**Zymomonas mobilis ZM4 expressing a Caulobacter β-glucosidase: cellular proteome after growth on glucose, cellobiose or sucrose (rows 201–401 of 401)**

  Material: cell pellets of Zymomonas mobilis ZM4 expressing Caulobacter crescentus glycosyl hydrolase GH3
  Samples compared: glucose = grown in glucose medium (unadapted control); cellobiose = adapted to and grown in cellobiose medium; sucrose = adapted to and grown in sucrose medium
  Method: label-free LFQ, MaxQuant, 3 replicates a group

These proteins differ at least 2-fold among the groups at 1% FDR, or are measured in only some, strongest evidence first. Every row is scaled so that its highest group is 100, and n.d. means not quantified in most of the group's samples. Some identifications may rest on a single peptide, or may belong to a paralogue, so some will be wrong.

  ZMO1570 Formate acetyltransferase	glucose = 100, cellobiose = 44, sucrose = 65
  ZMO1805 phosphoglycolate phosphatase	glucose = 100, cellobiose = 41, sucrose = 77
  ZMO2012 Carrier domain-containing protein	glucose = 100, cellobiose = 33, sucrose = 61
  ZMO0827	glucose = 100, cellobiose = 39, sucrose = 75
  ZMO0548 histidine kinase	glucose = 92, cellobiose = 38, sucrose = 100
  ZMO0798 RND efflux system, outer membrane lipoprotein, NodT family	glucose = 39, cellobiose = 100, sucrose = 87
  ZMO1285 Glucose-methanol-choline oxidoreductase	glucose = 43, cellobiose = 100, sucrose = 90
  ZMOp33x023	glucose = 41, cellobiose = 100, sucrose = 43
  ZMO0919 diguanylate cyclase	glucose = 43, cellobiose = 100, sucrose = 53
  ZMO1622	glucose = 100, cellobiose = 37, sucrose = 68
  ZMO1704 Peptidase S16 lon domain protein	glucose = 100, cellobiose = 37, sucrose = 79
  ZMO0941 NAD-dependent epimerase/dehydratase	glucose = 37, cellobiose = 100, sucrose = 59
  ZMO0737	glucose = 100, cellobiose = 37, sucrose = 47
  ZMO0619 Flagella basal body P-ring formation protein FlgA	glucose = 33, cellobiose = 99, sucrose = 100
  ZMO0652 Flagellar secretion chaperone FliS	glucose = 100, cellobiose = 34, sucrose = 57
  rpsK Small ribosomal subunit protein uS11	glucose = 100, cellobiose = 38, sucrose = 79
  ZMOp36x040	glucose = 100, cellobiose = 36, sucrose = 62
  ZMO0800 ABC transporter related protein	glucose = 37, cellobiose = 100, sucrose = 80
  ZMO2007 DUF2155 domain-containing protein	glucose = 38, cellobiose = 100, sucrose = 59
  ZMO0442 HAD-superfamily hydrolase, subfamily IA, variant 3	glucose = 40, cellobiose = 100, sucrose = 73
  ZMO1592 Alanine racemase	glucose = 44, cellobiose = 100, sucrose = 60
  ZMO1773 Aldo/keto reductase	glucose = 45, cellobiose = 99, sucrose = 100
  ZMO1668 Disulfide bond formation protein DsbB	glucose = 27, cellobiose = 100, sucrose = 36
  queA S-adenosylmethionine:tRNA ribosyltransferase-isomerase	glucose = 100, cellobiose = 38, sucrose = 82
  ZMO1877 Glutamine cyclotransferase	glucose = 40, cellobiose = 100, sucrose = 69
  ZMO1525 RND efflux system, outer membrane lipoprotein, NodT family	glucose = 41, cellobiose = 100, sucrose = 47
  infA Translation initiation factor IF-1	glucose = 100, cellobiose = 42, sucrose = 72
  ZMO1993 Alcohol dehydrogenase GroES domain protein	glucose = 44, cellobiose = 100, sucrose = 59
  ZMO1520 DUF2093 domain-containing protein	glucose = 100, cellobiose = 44, sucrose = 66
  ZMO0631 Sigma54 specific transcriptional regulator, Fis family	glucose = 100, cellobiose = 36, sucrose = 48
  ZMOp39x004	glucose = 76, cellobiose = 37, sucrose = 100
  rlmN Dual-specificity RNA methyltransferase RlmN	glucose = 100, cellobiose = 44, sucrose = 80
  ZMO1519	glucose = 100, cellobiose = 46, sucrose = 81
  ZMO1688 Folate-binding protein YgfZ	glucose = 42, cellobiose = 100, sucrose = 56
  ZMO1005 Methyltransferase	glucose = 100, cellobiose = 40, sucrose = 66
  dnaA Chromosomal replication initiator protein DnaA	glucose = 100, cellobiose = 35, sucrose = 73
  uvrB UvrABC system protein B	glucose = 42, cellobiose = 77, sucrose = 100
  ZMOp33x021	glucose = 44, cellobiose = 100, sucrose = 58
  ZMO1919 Thiol-disulfide isomerase	glucose = 33, cellobiose = 100, sucrose = 56
  rpsB Small ribosomal subunit protein uS2	glucose = 100, cellobiose = 47, sucrose = 83
  ZMO0485 Acyl-CoA dehydrogenase domain protein	glucose = 45, cellobiose = 100, sucrose = 57
  ZMO0157 D-isomer specific 2-hydroxyacid dehydrogenase NAD-binding protein	glucose = 47, cellobiose = 100, sucrose = 62
  ZMO0893 Beta-lactamase	glucose = 42, cellobiose = 100, sucrose = 52
  ZMO1705 Thioredoxin domain protein	glucose = 42, cellobiose = 100, sucrose = 63
  ZMO1013 dTTP/UTP pyrophosphatase	glucose = 100, cellobiose = 43, sucrose = 84
  ZMO1127 tRNA-dihydrouridine synthase	glucose = 100, cellobiose = 41, sucrose = 70
  trmB tRNA (guanine-N(7)-)-methyltransferase	glucose = 100, cellobiose = 40, sucrose = 71
  ZMO0973 Hopanoid biosynthesis associated radical SAM protein HpnJ	glucose = 100, cellobiose = 48, sucrose = 89
  ZMOp32x023	glucose = 100, cellobiose = 44, sucrose = 89
  ZMO0656 Phosphoribosyltransferase	glucose = 100, cellobiose = 43, sucrose = 67
  ZMO0227	glucose = 100, cellobiose = 45, sucrose = 75
  ZMO1675 Protein-disulfide isomerase-like protein	glucose = 41, cellobiose = 100, sucrose = 47
  ZMO1671 Uncharacterized protein	glucose = 43, cellobiose = 100, sucrose = 80
  ZMOp36x025	glucose = 97, cellobiose = 46, sucrose = 100
  ZMOp36x008	glucose = n.d., cellobiose = 21, sucrose = 100
  ZMO1868 Biotin/acetyl-CoA-carboxylase ligase	glucose = 100, cellobiose = 36, sucrose = 75
  ZMO1382 Aminotransferase class-III	glucose = n.d., cellobiose = 31, sucrose = 100
  ZMO1216 histidine kinase	glucose = 42, cellobiose = 100, sucrose = 63
  ZMO1213 Uncharacterized protein	glucose = 34, cellobiose = 100, sucrose = 39
  ZMO0886 DUF192 domain-containing protein	glucose = 43, cellobiose = 100, sucrose = 70
  ZMO0963 Transcriptional regulator, TetR family	glucose = 100, cellobiose = 45, sucrose = 58
  ZMO0286 26 kDa periplasmic immunogenic protein	glucose = 45, cellobiose = 100, sucrose = 83
  rpsH Small ribosomal subunit protein uS8	glucose = 100, cellobiose = 44, sucrose = 88
  ZMOp33x011	glucose = 43, cellobiose = 100, sucrose = 56
  rpsF Small ribosomal subunit protein bS6	glucose = 100, cellobiose = 46, sucrose = 70
  ZMO1723 Purine nucleoside phosphorylase	glucose = 45, cellobiose = 100, sucrose = 61
  ZMO1081 CobQ/CobB/MinD/ParA nucleotide binding domain-containing protein	glucose = 100, cellobiose = 39, sucrose = 68
  ruvC Crossover junction endodeoxyribonuclease RuvC	glucose = 100, cellobiose = 30, sucrose = 64
  ZMO0740 CsbD family protein	glucose = 36, cellobiose = 100, sucrose = 86
  ZMO0664 Dicarboxylate transport domain-containing protein	glucose = 40, cellobiose = 86, sucrose = 100
  ZMO0257 Two component transcriptional regulator, winged helix family	glucose = 49, cellobiose = 100, sucrose = 58
  ilvC Ketol-acid reductoisomerase (NADP(+))	glucose = 90, cellobiose = 48, sucrose = 100
  ZMO1130 CinA domain protein	glucose = 42, cellobiose = 100, sucrose = 52
  ZMO1913	glucose = 48, cellobiose = 100, sucrose = 62
  ZMO0882 Methyl-accepting chemotaxis sensory transducer	glucose = 34, cellobiose = 100, sucrose = 30
  ZMO1321	glucose = 100, cellobiose = 46, sucrose = 74
  rplR Large ribosomal subunit protein uL18	glucose = 100, cellobiose = 41, sucrose = 69
  rpsP Small ribosomal subunit protein bS16	glucose = 100, cellobiose = 47, sucrose = 72
  rplK Large ribosomal subunit protein uL11	glucose = 100, cellobiose = 46, sucrose = 78
  ZMO0061 Histidine acid phosphatase	glucose = 45, cellobiose = 100, sucrose = 71
  ZMO0465	glucose = 47, cellobiose = 100, sucrose = 59
  glnD Bifunctional uridylyltransferase/uridylyl-removing enzyme	glucose = 44, cellobiose = 100, sucrose = 57
  ZMO1243 Uncharacterized protein ZMO1243	glucose = n.d., cellobiose = 100, sucrose = 35
  ZMO1806 Acetyltransferase	glucose = 44, cellobiose = 100, sucrose = 67
  ZMO2017 Capsule biosynthesis phosphatase	glucose = 100, cellobiose = 42, sucrose = 71
  ZMO1415 Scaffold protein Nfu/NifU	glucose = 51, cellobiose = 100, sucrose = 50
  ZMO1164 Phosphate regulon transcriptional regulatory protein PhoB	glucose = 45, cellobiose = 100, sucrose = 51
  rpmG Large ribosomal subunit protein bL33	glucose = 100, cellobiose = 46, sucrose = 77
  ZMO1702 DNA translocase FtsK	glucose = 100, cellobiose = 47, sucrose = 79
  ZMO1609 Uncharacterized protein	glucose = 45, cellobiose = 100, sucrose = 74
  aroK Shikimate kinase	glucose = 100, cellobiose = 40, sucrose = 61
  ZMO1471	glucose = 100, cellobiose = 49, sucrose = 86
  ZMO0033 UPF0260 protein ZMO0033	glucose = 100, cellobiose = 37, sucrose = 68
  ZMO0072 NHL repeat-containing protein	glucose = 49, cellobiose = 100, sucrose = 68
  ZMO0756 TPR repeat-containing protein	glucose = 100, cellobiose = 47, sucrose = 77
  ZMO0085 Methyl-accepting chemotaxis sensory transducer	glucose = 62, cellobiose = 100, sucrose = 49
  ZMO1113 FAD-dependent pyridine nucleotide-disulfide oxidoreductase	glucose = 47, cellobiose = 100, sucrose = 71
  ZMO1086 Glucanase	glucose = 46, cellobiose = 100, sucrose = 66
  ZMO1466 Alpha/beta hydrolase fold protein	glucose = 79, cellobiose = 41, sucrose = 100
  hrcA Heat-inducible transcription repressor HrcA	glucose = 44, cellobiose = 100, sucrose = 59
  ZMO1116 Glutamate synthase, small subunit	glucose = 100, cellobiose = 47, sucrose = 96
  ZMOp33x018	glucose = 40, cellobiose = 100, sucrose = 55
  ZMO1410 Bacterioferritin	glucose = 43, cellobiose = 100, sucrose = 64
  ZMO0605 Flagellar hook-associated protein 1	glucose = 100, cellobiose = 46, sucrose = 69
  rpmE Large ribosomal subunit protein bL31	glucose = 100, cellobiose = 50, sucrose = 73
  ZMO0776 Methyltransferase type 12	glucose = 100, cellobiose = 47, sucrose = 81
  ZMO0508 GCN5-related N-acetyltransferase	glucose = 100, cellobiose = 37, sucrose = 68
  ZMO0752 Histidine phosphotransferase ChpT C-terminal domain-containing protein	glucose = 100, cellobiose = 47, sucrose = 69
  ZMO1125 histidine kinase	glucose = 47, cellobiose = 100, sucrose = 53
  rpmA Large ribosomal subunit protein bL27	glucose = 100, cellobiose = 45, sucrose = 77
  ZMO1312 Parvulin-like PPIase	glucose = 58, cellobiose = 100, sucrose = 46
  ZMO1701 Outer membrane lipoprotein carrier protein LolA	glucose = 44, cellobiose = 100, sucrose = 57
  ZMO0840 Sporulation domain protein	glucose = 50, cellobiose = 100, sucrose = 58
  ZMO1420	glucose = 100, cellobiose = 47, sucrose = 65
  ZMO0865 Replicative DNA helicase	glucose = 100, cellobiose = 48, sucrose = 89
  ZMO0492 Nitrogen regulatory protein P-II	glucose = 46, cellobiose = 56, sucrose = 100
  ZMO1268 DNA-binding MarR family transcriptional regulator	glucose = 64, cellobiose = 31, sucrose = 100
  ZMO1983 SMP-30/Gluconolaconase/LRE domain protein	glucose = 24, cellobiose = 100, sucrose = 23
  ZMO0506 Class I peptide chain release factor	glucose = 100, cellobiose = 35, sucrose = 55
  rpmI Large ribosomal subunit protein bL35	glucose = 100, cellobiose = 48, sucrose = 90
  rpsO Small ribosomal subunit protein uS15	glucose = 100, cellobiose = 45, sucrose = 54
  atpH ATP synthase subunit delta	glucose = 100, cellobiose = 39, sucrose = 60
  ZMOp32x008	glucose = 46, cellobiose = 100, sucrose = 52
  ZMO0233 SnoaL-like domain-containing protein	glucose = 40, cellobiose = 100, sucrose = 63
  purQ Phosphoribosylformylglycinamidine synthase subunit PurQ	glucose = 100, cellobiose = 46, sucrose = 65
  ZMO1165 Amidophosphoribosyltransferase	glucose = 84, cellobiose = 38, sucrose = 100
  ZMO1633 DUF2628 domain-containing protein	glucose = 100, cellobiose = n.d., sucrose = 39
  rplB Large ribosomal subunit protein uL2	glucose = 100, cellobiose = 46, sucrose = 81
  phoU Phosphate-specific transport system accessory protein PhoU homolog	glucose = 44, cellobiose = 100, sucrose = 55
  ZMOp36x028	glucose = 100, cellobiose = 38, sucrose = 59
  ZMO1628 PepSY-associated TM helix domain protein	glucose = 52, cellobiose = 100, sucrose = 38
  ZMO0855 Polyprenyl synthetase	glucose = 100, cellobiose = 47, sucrose = 70
  rplE Large ribosomal subunit protein uL5	glucose = 100, cellobiose = 47, sucrose = 61
  ZMO0663 DNA repair protein RadC	glucose = 52, cellobiose = 100, sucrose = 39
  ZMO1485 Deoxyguanosinetriphosphate triphosphohydrolase	glucose = 46, cellobiose = 100, sucrose = 68
  ZMO0349 UPF0301 protein ZMO0349	glucose = 100, cellobiose = 43, sucrose = 88
  ZMO1395 N-formylglutamate amidohydrolase	glucose = 40, cellobiose = 100, sucrose = 52
  ZMO0597 Uncharacterized protein	glucose = 49, cellobiose = 100, sucrose = 72
  ZMO0507 Protein ZMO0507	glucose = 46, cellobiose = 100, sucrose = 58
  ZMO1107 Transcriptional regulator, AsnC family	glucose = 100, cellobiose = 50, sucrose = 71
  ZMO0059 Glycerate kinase	glucose = 46, cellobiose = 100, sucrose = 58
  hisE Phosphoribosyl-ATP pyrophosphatase	glucose = 100, cellobiose = 44, sucrose = 65
  ZMO1541 Ferrous iron transport protein B	glucose = 50, cellobiose = 100, sucrose = 56
  ZMO1027 Anaerobic ribonucleoside-triphosphate reductase activating protein	glucose = 100, cellobiose = 46, sucrose = 99
  ZMO0759	glucose = 48, cellobiose = 100, sucrose = 63
  ZMO0546 Sulphate transporter	glucose = 100, cellobiose = 35, sucrose = 72
  ZMO0394 Uncharacterized protein	glucose = 19, cellobiose = 35, sucrose = 100
  shc Squalene--hopene cyclase	glucose = 100, cellobiose = 49, sucrose = 95
  efp Elongation factor P	glucose = 100, cellobiose = 48, sucrose = 78
  ZMO1554 Ribosomal RNA small subunit methyltransferase E	glucose = 100, cellobiose = 45, sucrose = 59
  ZMO0084 CheX protein	glucose = 100, cellobiose = 35, sucrose = 52
  ZMO1527 Acriflavin resistance protein	glucose = 50, cellobiose = 100, sucrose = 52
  queF NADPH-dependent 7-cyano-7-deazaguanine reductase	glucose = 64, cellobiose = 100, sucrose = 47
  ZMO0070 Glutaredoxin, GrxB family	glucose = 49, cellobiose = 100, sucrose = 67
  ZMO1385 Toxic anion resistance family protein	glucose = 37, cellobiose = 100, sucrose = 37
  hisF Imidazole glycerol phosphate synthase subunit HisF	glucose = 100, cellobiose = 50, sucrose = 74
  ZMO1932 Uncharacterized protein	glucose = 100, cellobiose = 49, sucrose = 75
  ZMO0686 Signal transduction protein	glucose = 45, cellobiose = 100, sucrose = 54
  ZMO1457 Lysosomal dipeptide transporter MFSD1	glucose = 53, cellobiose = 29, sucrose = 100
  ZMOp36x018	glucose = 43, cellobiose = 92, sucrose = 100
  ZMO0513 Phosphoesterase PA-phosphatase related protein	glucose = 100, cellobiose = 40, sucrose = 85
  ZMO0060 Uncharacterized protein	glucose = 100, cellobiose = 49, sucrose = 75
  ZMO0011 RiboL-PSP-HEPN domain-containing protein	glucose = 100, cellobiose = 50, sucrose = 79
  ZMO1960 Uncharacterized protein	glucose = 48, cellobiose = 100, sucrose = 60
  ZMO1451 Purine nucleoside permease	glucose = 100, cellobiose = 50, sucrose = 89
  def Peptide deformylase	glucose = 100, cellobiose = 47, sucrose = 55
  ZMO0573 Glutaredoxin, GrxB family	glucose = 57, cellobiose = 42, sucrose = 100
  ZMO0481 Uncharacterized protein	glucose = 40, cellobiose = 57, sucrose = 100
  ZMOp33x003	glucose = 100, cellobiose = 46, sucrose = 57
  ZMO0809 UPF0235 protein ZMO0809	glucose = 100, cellobiose = 46, sucrose = 65
  ZMO0613 Flagellar basal-body rod protein FlgC	glucose = 100, cellobiose = 41, sucrose = 77
  ZMOp36x030	glucose = 52, cellobiose = 100, sucrose = 44
  flgH Flagellar L-ring protein	glucose = 45, cellobiose = 100, sucrose = 64
  ZMO1711 PurR-regulated permease PerM	glucose = 49, cellobiose = 100, sucrose = 66
  ZMO0116 Transcriptional regulator, BadM/Rrf2 family	glucose = 100, cellobiose = 46, sucrose = 61
  ZMOp32x004	glucose = 100, cellobiose = 49, sucrose = 81
  ZMO1619 GatB/YqeY domain-containing protein	glucose = 100, cellobiose = 44, sucrose = 72
  ZMO1251 DUF3617 family protein	glucose = 59, cellobiose = 44, sucrose = 100
  ZMO0853 Peptidyl-prolyl cis-trans isomerase	glucose = 48, cellobiose = 100, sucrose = 57
  ZMO1495 Corrinoid adenosyltransferase	glucose = 50, cellobiose = 100, sucrose = 50
  ZMO1254 Redoxin domain protein	glucose = 66, cellobiose = 46, sucrose = 100
  ZMO1162 histidine kinase	glucose = 66, cellobiose = 100, sucrose = 50
  ZMO1591 Phospholipid/cholesterol/gamma-HCH transport system permease protein	glucose = 45, cellobiose = 100, sucrose = 64
  ZMO0642 Flagellar protein FliL	glucose = 50, cellobiose = 100, sucrose = 77
  ZMO0110 Glycosyl transferase family 2	glucose = 100, cellobiose = n.d., sucrose = 44
  ZMO0666 DUF1318 domain-containing protein	glucose = 36, cellobiose = 100, sucrose = 70
  ZMO0484 Protein MgtC	glucose = 42, cellobiose = 100, sucrose = 42
  recR Recombination protein RecR	glucose = 100, cellobiose = 50, sucrose = 75
  ZMO1788 Uncharacterized protein	glucose = 50, cellobiose = 100, sucrose = 66
  ZMO0616 MotA/TolQ/ExbB proton channel	glucose = 100, cellobiose = 41, sucrose = 58
  ZMO1020 ornithine decarboxylase	glucose = 100, cellobiose = 65, sucrose = 45
  ZMO1462 Thiamine pyrimidine synthase	glucose = 95, cellobiose = 50, sucrose = 100
  ZMO1326 PTS system fructose subfamily IIA component	glucose = 100, cellobiose = 45, sucrose = 80
  ZMOp36x031	glucose = 91, cellobiose = 100, sucrose = 45
  ZMO1068 Preprotein translocase subunit SecD	glucose = 48, cellobiose = 100, sucrose = 61
  rpsQ Small ribosomal subunit protein uS17	glucose = 100, cellobiose = 49, sucrose = 82
  ZMO1352 Inner membrane protein YbhL	glucose = 43, cellobiose = 100, sucrose = 60
  ZMO2005 ATP synthase protein I	glucose = 50, cellobiose = 100, sucrose = 75
  ZMO1660 Rap1a immunity protein domain-containing protein	glucose = n.d., cellobiose = 100, sucrose = 44
  ZMO0959	glucose = 50, cellobiose = 89, sucrose = 100
  ZMO1476 Uncharacterized protein	glucose = 65, cellobiose = 100, sucrose = 49